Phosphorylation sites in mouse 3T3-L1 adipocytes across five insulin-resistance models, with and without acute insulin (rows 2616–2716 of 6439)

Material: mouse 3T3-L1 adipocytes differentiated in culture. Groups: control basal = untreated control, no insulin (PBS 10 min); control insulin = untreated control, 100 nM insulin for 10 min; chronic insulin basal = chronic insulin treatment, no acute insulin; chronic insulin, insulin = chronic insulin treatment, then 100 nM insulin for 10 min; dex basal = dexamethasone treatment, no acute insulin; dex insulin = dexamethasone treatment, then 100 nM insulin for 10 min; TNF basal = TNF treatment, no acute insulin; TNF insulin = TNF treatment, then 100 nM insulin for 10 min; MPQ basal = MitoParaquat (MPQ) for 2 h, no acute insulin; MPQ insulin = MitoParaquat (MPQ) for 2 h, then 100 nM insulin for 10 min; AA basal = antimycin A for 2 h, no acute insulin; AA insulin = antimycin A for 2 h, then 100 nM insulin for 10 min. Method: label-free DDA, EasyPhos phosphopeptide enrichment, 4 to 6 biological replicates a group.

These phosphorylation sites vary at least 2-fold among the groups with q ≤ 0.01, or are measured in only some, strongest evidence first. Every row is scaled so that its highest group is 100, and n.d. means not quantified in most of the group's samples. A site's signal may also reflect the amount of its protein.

| Symbol | Site | Accession | Description | control basal | control insulin | chronic insulin basal | chronic insulin, insulin | dex basal | dex insulin | TNF basal | TNF insulin | MPQ basal | MPQ insulin | AA basal | AA insulin |
| --- | --- | --- | --- | --- | --- | --- | --- | --- | --- | --- | --- | --- | --- | --- | --- |
| Per1 | S704 | O35973 | Period circadian protein homolog 1 | 34 | 31 | 49 | 48 | 95 | 100 | 35 | 33 | 40 | 34 | 32 | 34 |
| Alpl | S110 | P09242 | Alkaline phosphatase, tissue-nonspecific isozyme | 44 | 38 | 79 | 100 | 100 | 82 | 34 | 34 | 48 | 47 | 41 | 40 |
| Spp1 | S213 | P10923 | Osteopontin | 30 | 41 | 7 | n.d. | n.d. | n.d. | 100 | 45 | 4 | 40 | n.d. | 9 |
| Ahctf1 | S1931 | Q8CJF7 | Protein ELYS | 19 | 65 | 12 | 12 | 47 | 100 | 23 | 51 | 23 | 60 | 24 | 54 |
| Lmnb2 | S401 | P21619 | Lamin-B2 | 8 | n.d. | 6 | 14 | 38 | 100 | 14 | 17 | 4 | 31 | 6 | 54 |
| Tns1 | S1554 | E9Q0S6 | Tensin-1 | 63 | 62 | 63 | 48 | 100 | 71 | 27 | 30 | 54 | 52 | 47 | 43 |
| Psma5 | S56 | Q9Z2U1 | Proteasome subunit alpha type-5 | 49 | 56 | 87 | 100 | 48 | 53 | 79 | 70 | 46 | 52 | 45 | 49 |
| Hmga1 | S44 | P17095 | High mobility group protein HMG-I/HMG-Y | 48 | 48 | 14 | 16 | 39 | 33 | 75 | 100 | 51 | 53 | 24 | n.d. |
| Adam17 | S794 | Q9Z0F8 | Disintegrin and metalloproteinase domain-containing protein 17 | 55 | 45 | 79 | 71 | 57 | 41 | 100 | 83 | 60 | 50 | 51 | 44 |
| Znf318 | Y726 | Q99PP2 | Zinc finger protein 318 | 36 | 72 | 22 | 39 | 81 | 100 | 32 | 34 | 37 | 72 | 45 | 59 |
| Mcat | S40 | Q8R3F5 | Malonyl-CoA-acyl carrier protein transacylase, mitochondrial | 100 | 74 | 53 | 42 | n.d. | n.d. | 91 | 72 | 86 | 67 | 47 | 44 |
| Svil | S761 | Q8K4L3 | Supervillin | 62 | 53 | 56 | 62 | 47 | 42 | 100 | 86 | 65 | 56 | 56 | 49 |
| Cic | S1514 | Q924A2 | Protein capicua homolog | n.d. | 82 | n.d. | 50 | n.d. | 96 | n.d. | n.d. | 13 | 100 | n.d. | 58 |
| Map4 | T658 | P27546 | Microtubule-associated protein 4 | 25 | 14 | 100 | 72 | 21 | 5 | 63 | 96 | 26 | 12 | 29 | 31 |
| Srrm2 | S1984 and/or T1986 | Q8BTI8 | Serine/arginine repetitive matrix protein 2 | 65 | 47 | 44 | 28 | 100 | 69 | 38 | 28 | 59 | 53 | 64 | 62 |
| Eif4b | S422 | Q8BGD9 | Eukaryotic translation initiation factor 4B | 10 | 61 | 29 | 78 | 30 | 100 | 18 | 90 | 17 | 63 | 12 | 53 |
| Copa | S402 | Q8CIE6 | Coatomer subunit alpha | 50 | 49 | 39 | 41 | 21 | 23 | 32 | 38 | 52 | 52 | 76 | 100 |
| Eif4g1 | S352 | Q6NZJ6 | Eukaryotic translation initiation factor 4 gamma 1 | 53 | 100 | 41 | 62 | 37 | 69 | 35 | 76 | 49 | 93 | 38 | 55 |
| Nherf1 | S264 | P70441 | Na(+)/H(+) exchange regulatory cofactor NHE-RF1 | 36 | 23 | 40 | 39 | 89 | 70 | 100 | 87 | 32 | 37 | 48 | 43 |
| Wiz | S1370 | O88286 | Protein Wiz | 31 | 100 | 26 | 43 | 14 | 71 | 38 | 54 | 21 | 71 | 20 | n.d. |
| Hdac6 | T29 | Q9Z2V5 | Protein deacetylase HDAC6 | 67 | n.d. | 55 | 43 | 11 | 70 | 32 | n.d. | 51 | n.d. | 33 | 100 |
| Mindy2 | S4 | Q6PDI6 | Ubiquitin carboxyl-terminal hydrolase MINDY-2 | 63 | 56 | 100 | 100 | 39 | 38 | 57 | 48 | 59 | 59 | 61 | 60 |
| Phrf1 | S1043 | A6H619 | PHD and RING finger domain-containing protein 1 | 34 | 38 | 22 | 19 | 100 | 74 | 40 | 41 | 37 | 44 | 38 | 48 |
| Arhgap23 | S361 | Q69ZH9 | Rho GTPase-activating protein 23 | 57 | 52 | 55 | 52 | 46 | 39 | 100 | 97 | 53 | 48 | 47 | 46 |
| Lipe | S542 | P54310 | Hormone-sensitive lipase | 81 | 100 | 51 | 50 | 28 | 35 | 37 | 55 | 65 | 75 | 65 | 80 |
| Mtfr1l | S220 | Q9CWE0 | Mitochondrial fission regulator 1-like | 19 | 55 | 12 | 15 | 78 | 100 | 27 | 42 | 20 | 59 | 51 | 67 |
| Srrm2 | S1399 | Q8BTI8 | Serine/arginine repetitive matrix protein 2 | 63 | 72 | 43 | 36 | 100 | 81 | 56 | 56 | 52 | 76 | 63 | 68 |
| Fkbp15 | S315 | Q6P9Q6 | FK506-binding protein 15 | n.d. | n.d. | n.d. | n.d. | 42 | 12 | 82 | 33 | 100 | n.d. | 74 | 27 |
| Akap12 | Y533 | Q9WTQ5 | A-kinase anchor protein 12 | 31 | 47 | n.d. | 57 | 21 | 7 | 44 | 23 | 62 | 83 | 100 | 48 |
| Sh3bp1 | S535 | P55194 | SH3 domain-binding protein 1 | 74 | 75 | 92 | 100 | 48 | 50 | 95 | 87 | 78 | 81 | 76 | 74 |
| Gtf2f1 | S436 | Q3THK3 | General transcription factor IIF subunit 1 | 50 | n.d. | 78 | 43 | 100 | 19 | 72 | n.d. | 91 | 11 | 45 | n.d. |
| Pom121 | S588 | Q8K3Z9 | Nuclear envelope pore membrane protein POM 121 | n.d. | 61 | n.d. | n.d. | n.d. | 100 | n.d. | 31 | n.d. | 51 | n.d. | 44 |
| Abl2 | S936 | Q4JIM5 | Tyrosine-protein kinase ABL2 | n.d. | 97 | n.d. | 36 | n.d. | 77 | n.d. | 67 | n.d. | 100 | n.d. | 36 |
| Cdc42bpb | S1692 | Q7TT50 | Serine/threonine-protein kinase MRCK beta | 77 | 74 | 41 | 50 | 95 | 100 | 33 | 50 | 63 | 69 | 67 | 82 |
| Nedd4l | S477 | Q8CFI0 | E3 ubiquitin-protein ligase NEDD4-like | 99 | 100 | 74 | 69 | 38 | 42 | 54 | 64 | 89 | 89 | 69 | 77 |
| Ubn2 | S1091 | Q80WC1 | Ubinuclein-2 | 41 | 38 | 37 | 40 | 100 | 68 | 47 | 36 | 44 | 38 | 52 | 38 |
| Ahnak | S5504 | E9Q616 | AHNAK nucleoprotein | 64 | 58 | 100 | 97 | 43 | 34 | 75 | 74 | 74 | 75 | 72 | 69 |
| Ltbp3 | S493 | Q61810 | Latent-transforming growth factor beta-binding protein 3 | 39 | 74 | 87 | 100 | 7 | 19 | 41 | 84 | 59 | 80 | 45 | 85 |
| Sgtb | S297 | Q8VD33 | Small glutamine-rich tetratricopeptide repeat-containing protein beta | n.d. | 79 | n.d. | 35 | n.d. | 84 | n.d. | 35 | n.d. | 100 | n.d. | 66 |
| Ppfibp1 | S538 | Q8C8U0 | Liprin-beta-1 | 71 | 62 | 73 | 63 | 42 | 41 | 100 | 75 | 71 | 65 | 63 | 53 |
| Eif4enif1 | S137 | Q9EST3 | Eukaryotic translation initiation factor 4E transporter | 83 | 41 | 94 | 93 | 73 | 60 | 100 | 65 | 85 | 55 | 81 | 42 |
| Arhgap29 | S1148 | Q8CGF1 | Rho GTPase-activating protein 29 | 28 | 100 | 21 | 9 | 26 | n.d. | 32 | 65 | 36 | 96 | 21 | 64 |
| Supt3 | S325 | Q8BVY4 | SPT3, SAGA and STAGA complex component | n.d. | 64 | n.d. | 39 | 28 | 100 | n.d. | 51 | n.d. | 70 | 19 | 61 |
| Fbxo42 | S488 | Q6PDJ6 | F-box only protein 42 | 97 | 51 | 99 | 39 | 74 | 47 | 78 | 46 | 100 | 45 | 70 | 46 |
| Srrm2 | S1400 | Q8BTI8 | Serine/arginine repetitive matrix protein 2 | 63 | 73 | 43 | 36 | 100 | 81 | 56 | 56 | 53 | 76 | 64 | 68 |
| Igf1r | Y1163 | Q60751 | Insulin-like growth factor 1 receptor | n.d. | 74 | n.d. | 29 | n.d. | 100 | n.d. | 33 | n.d. | 89 | n.d. | 75 |
| Phrf1 | S1045 | A6H619 | PHD and RING finger domain-containing protein 1 | 34 | 38 | 22 | 19 | 100 | 75 | 39 | 41 | 37 | 44 | 38 | 48 |
| Fsaf1 | S67 | Q8CIL4 | 40S small subunit processome assembly factor 1 | 51 | 49 | 82 | 71 | 73 | 71 | 99 | 100 | 55 | 49 | 43 | 40 |
| Irf2bpl | S313 | Q8K3X4 | Probable E3 ubiquitin-protein ligase IRF2BPL | 25 | 27 | 36 | 36 | 95 | 100 | 29 | 27 | 20 | 23 | 21 | 24 |
| Atrx | S590 | Q61687 | Transcriptional regulator ATRX | 53 | 43 | 32 | 23 | 32 | 26 | 100 | 82 | 48 | 41 | 44 | 45 |
| Cobll1 | S1266 | Q3UMF0 | Cordon-bleu protein-like 1 | 37 | 38 | 70 | 53 | 93 | 100 | 30 | 26 | 38 | 35 | 20 | 18 |
| Dnaja2 | S395 | Q9QYJ0 | DnaJ homolog subfamily A member 2 | 23 | 59 | 69 | 83 | 100 | 54 | 83 | 67 | 24 | 31 | 28 | 35 |
| Rai14 | T297 | Q9EP71 | Ankycorbin | 22 | 61 | n.d. | 28 | n.d. | 38 | 15 | 62 | 28 | 100 | n.d. | 27 |
| Mgat2 | S34 | Q921V5 | Alpha-1,6-mannosyl-glycoprotein 2-beta-N-acetylglucosaminyltransferase | 100 | 81 | 19 | 31 | 11 | 22 | 40 | 48 | 59 | 62 | 69 | 58 |
| Dido1 | S657 | Q8C9B9 | Death-inducer obliterator 1 | 27 | 81 | n.d. | n.d. | n.d. | 100 | n.d. | 44 | 24 | 62 | n.d. | 45 |
| Dclk1 | S305 | Q9JLM8 | Serine/threonine-protein kinase DCLK1 | 23 | 23 | 40 | 31 | n.d. | n.d. | 83 | 100 | 27 | 19 | 21 | 23 |
| Cep170 | S1515 | Q6A065 | Centrosomal protein of 170 kDa | 52 | 43 | 69 | 57 | 35 | 32 | 100 | 92 | 64 | 55 | 59 | 49 |
| Acss2 | S263 | Q9QXG4 | Acetyl-coenzyme A synthetase, cytoplasmic | 100 | 98 | 61 | 62 | 33 | 36 | 40 | 50 | 85 | 63 | 88 | 94 |
| Trappc8 | S273 | A0A286YCX6 | Trafficking protein particle complex 8 | 31 | 30 | 17 | 32 | 31 | 46 | 15 | 17 | 27 | 23 | 57 | 100 |
| Niban1 | S755 | Q3UW53 | Protein Niban 1 | 71 | 71 | 100 | 91 | 41 | 36 | 65 | 60 | 54 | 50 | 64 | 55 |
| Jcad | S941 | Q5DTX6 | Junctional cadherin 5-associated protein | 29 | 28 | 81 | 100 | 36 | 33 | 37 | 33 | 30 | 28 | 34 | 37 |
| Sntb2 | S373 | Q61235 | Beta-2-syntrophin | 50 | 100 | 54 | 43 | 22 | n.d. | 35 | 58 | 48 | 77 | 35 | 61 |
| Pdhx | S163 | Q8BKZ9 | Pyruvate dehydrogenase protein X component, mitochondrial | 44 | 45 | 51 | 49 | 100 | 95 | 45 | n.d. | 43 | 49 | 50 | 41 |
| Mlxipl | S378 | Q99MZ3 | Carbohydrate-responsive element-binding protein | 27 | 100 | n.d. | n.d. | 62 | n.d. | 32 | 63 | 16 | 78 | n.d. | 68 |
| Tns1 | S575 | E9Q0S6 | Tensin-1 | n.d. | 100 | n.d. | 29 | n.d. | 54 | n.d. | 47 | n.d. | 76 | n.d. | 54 |
| Calu | S60 | O35887 | Calumenin | 66 | 58 | 72 | 75 | 41 | 33 | 68 | 60 | 79 | 67 | 100 | 70 |
| Mtss2 | S575 | Q6P9S0 | Protein MTSS 2 | 100 | 74 | 68 | 65 | 41 | 37 | 94 | 78 | 94 | 76 | 83 | 65 |
| Ndrg3 | T329 | Q9QYF9 | Protein NDRG3 | 16 | 87 | 17 | 100 | 14 | 90 | 35 | 86 | 10 | 97 | 12 | 58 |
| Ap3d1 | S755 | O54774 | AP-3 complex subunit delta-1 | 34 | 100 | 36 | 26 | 40 | 73 | 23 | 47 | 28 | 63 | 25 | 40 |
| Rps6ka1 | S369 | P18653 | Ribosomal protein S6 kinase alpha-1 | 24 | 100 | n.d. | n.d. | n.d. | 91 | n.d. | 39 | n.d. | 66 | n.d. | 51 |
| Irs2 | S819 | P81122 | Insulin receptor substrate 2 | 18 | 81 | n.d. | 95 | 35 | 100 | 26 | 77 | 21 | 95 | 23 | 68 |
| Mknk2 | S446 | Q8CDB0 | MAP kinase-interacting serine/threonine-protein kinase 2 | 45 | 82 | 18 | 43 | 25 | 68 | n.d. | 42 | 37 | 100 | 26 | 66 |
| Psmb10 | S229 | O35955 | Proteasome subunit beta type-10 | n.d. | n.d. | n.d. | n.d. | n.d. | 18 | 100 | 81 | n.d. | n.d. | 18 | 15 |
| Wnk1 | S2022 | P83741 | Serine/threonine-protein kinase WNK1 | 78 | 64 | 100 | 100 | 43 | 37 | 78 | 64 | 73 | 77 | 89 | 73 |
| Cavin2 | S308 | Q63918 | Caveolae-associated protein 2 | 46 | 41 | 37 | 27 | 100 | 78 | 50 | 42 | 50 | 46 | 47 | 35 |
| Ube2j1 | S266 | Q9JJZ4 | Ubiquitin-conjugating enzyme E2 J1 | 43 | 22 | 50 | 20 | 100 | 63 | 53 | 26 | 45 | 22 | 40 | 24 |
| Trarg1 | S56 | Q8C838 | Trafficking regulator of GLUT4 1 | 67 | 44 | 58 | 53 | 100 | 11 | 54 | 47 | 65 | 64 | 61 | 48 |
| Numb | S636 | Q9QZS3 | Protein numb homolog | 45 | 45 | 59 | 51 | 96 | 100 | 39 | 34 | 46 | 43 | 36 | 38 |
| Usp5 | S783 | P56399 | Ubiquitin carboxyl-terminal hydrolase 5 | 23 | 86 | n.d. | 24 | 24 | 100 | 35 | 64 | 37 | 95 | 45 | 81 |
| Cdc27 | T343 | A2A6Q5 | Cell division cycle protein 27 homolog | n.d. | n.d. | n.d. | 11 | n.d. | 100 | n.d. | 75 | n.d. | n.d. | n.d. | 68 |
| Srrm2 | S503 and/or S505 and/or S507 | Q8BTI8 | Serine/arginine repetitive matrix protein 2 | 48 | 39 | 43 | 31 | 100 | 62 | 30 | 22 | 52 | 43 | 69 | 61 |
| Stx12 | S218 | Q9ER00 | Syntaxin-12 | 87 | 82 | 85 | 87 | 42 | 35 | 67 | 68 | 99 | 100 | 98 | 90 |
| Sox5 | S441 | P35710 | Transcription factor SOX-5 | 17 | n.d. | 6 | 13 | n.d. | 100 | 22 | 35 | 26 | n.d. | 21 | n.d. |
| Pc | S21 | Q05920 | Pyruvate carboxylase, mitochondrial | 8 | n.d. | 5 | 100 | 8 | 9 | 3 | 4 | 8 | n.d. | 11 | n.d. |
| Senp2 | S332 | Q91ZX6 | Sentrin-specific protease 2 | n.d. | 100 | n.d. | 28 | n.d. | 68 | n.d. | 80 | n.d. | 77 | n.d. | 61 |
| Zbtb7a | S335 | O88939 | Zinc finger and BTB domain-containing protein 7A | n.d. | 16 | n.d. | 34 | n.d. | 7 | 100 | n.d. | 95 | n.d. | 85 | 21 |
| Tmub2 | S113 | Q3V209 | Transmembrane and ubiquitin-like domain-containing protein 2 | 100 | 85 | 65 | 55 | n.d. | 33 | 86 | 85 | 91 | 74 | 84 | 83 |
| Filip1l | T984 | Q6P6L0 | Filamin A-interacting protein 1-like | n.d. | 24 | 33 | 38 | n.d. | n.d. | 100 | 87 | 34 | 28 | 31 | 25 |
| Sntb2 | S75 | Q61235 | Beta-2-syntrophin | 100 | 99 | 70 | 79 | 30 | 37 | 55 | 73 | 93 | 92 | 69 | 80 |
| Atxn2 | S593 | O70305 | Ataxin-2 | 35 | 27 | 19 | 13 | 100 | 32 | 76 | 69 | 37 | 29 | 57 | 52 |
| Akt1 | S473 | P31750 | RAC-alpha serine/threonine-protein kinase | n.d. | 62 | n.d. | 11 | n.d. | 100 | n.d. | 69 | n.d. | 86 | n.d. | 85 |
| Wbp1l | T173 | Q8BGW2 | WW domain binding protein 1-like | 64 | 36 | 100 | 77 | 31 | 20 | 59 | 44 | 75 | 39 | 76 | 54 |
| Phka2 | S1015 | Q8BWJ3 | Phosphorylase b kinase regulatory subunit alpha, liver isoform | 100 | 54 | 60 | 32 | 92 | 64 | 45 | 32 | 90 | 43 | 58 | 48 |
| Ttyh2 | S519 | Q3TH73 | Protein tweety homolog 2 | 15 | 66 | 39 | 84 | 19 | 15 | 15 | 43 | 31 | 100 | 37 | 60 |
| Ppme1 | S243 | Q8BVQ5 | Protein phosphatase methylesterase 1 | 44 | 53 | 100 | n.d. | 42 | 44 | 20 | 15 | 43 | 26 | 63 | 75 |
| Fbh1 | S167 | Q8K2I9 | F-box DNA helicase 1 | n.d. | 100 | 56 | 46 | 37 | 36 | 14 | 42 | 80 | n.d. | 8 | 44 |
| Pacs1 | S538 and/or T539 | Q8K212 | Phosphofurin acidic cluster sorting protein 1 | 100 | 83 | 62 | 62 | 30 | 38 | 57 | 98 | 79 | 75 | 73 | 76 |
| Vcan | S2585 | Q62059 | Versican core protein | 35 | 40 | 53 | 52 | 41 | 34 | 100 | 95 | 37 | 31 | 34 | 31 |
| Ankrd17 | S2038 | Q99NH0 | Ankyrin repeat domain-containing protein 17 | 17 | 7 | 32 | 26 | 100 | 10 | 72 | 9 | 49 | 4 | 23 | 12 |
| Slk | S777 | O54988 | STE20-like serine/threonine-protein kinase | 29 | 14 | 30 | 36 | 66 | 70 | 100 | 64 | 39 | 37 | 44 | 35 |
| Lmnb2 | S397 | P21619 | Lamin-B2 | 6 | 31 | n.d. | n.d. | n.d. | 100 | n.d. | 13 | n.d. | 74 | 5 | 33 |